## GC-MS metabolite profile of lungs from lean and db/db female mice after ozone or room air

Female wild-type C57BL/6J mice and obese, diabetic db/db mice, which lack a functional leptin receptor, breathed room air or 2 ppm ozone for 3 hours. Lungs were flushed of blood with saline and collected a day later. Ozone is an oxidant air pollutant that injures the airway lining and causes lung inflammation, and obesity is known to worsen the response.

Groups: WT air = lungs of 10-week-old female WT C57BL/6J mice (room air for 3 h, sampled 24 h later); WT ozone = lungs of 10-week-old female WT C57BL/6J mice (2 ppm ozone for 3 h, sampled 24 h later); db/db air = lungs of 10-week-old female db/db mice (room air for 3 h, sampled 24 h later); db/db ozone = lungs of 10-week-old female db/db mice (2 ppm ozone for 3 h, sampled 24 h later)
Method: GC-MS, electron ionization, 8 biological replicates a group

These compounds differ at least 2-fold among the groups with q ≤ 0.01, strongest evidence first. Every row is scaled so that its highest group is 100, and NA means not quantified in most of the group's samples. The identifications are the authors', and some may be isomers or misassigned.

metabolite	WT air	WT ozone	db/db air	db/db ozone
1,5-Anhydroglucitol	100	77	25	29
Glucaric acid	100	77	36	30
Glucose	31	32	96	100
Gulonolactone	36	52	96	100
Erythronic acid	54	39	100	82
2-Aminobutyric acid	32	100	29	36
Fructose	38	39	100	67
Sorbitol	39	40	100	70
2-Aminoadipic acid	100	79	55	36
Hypotaurine	48	43	48	100
Putrescine	47	98	60	100

Glucose, fructose and sorbitol are highest in both db/db groups, and 1,5-anhydroglucitol is lowest there. This matches hyperglycaemia, because glucose spilling into urine displaces 1,5-anhydroglucitol. 2-Aminobutyric acid, a by-product of glutathione-related sulfur metabolism, peaks in ozone-exposed wild-type lungs.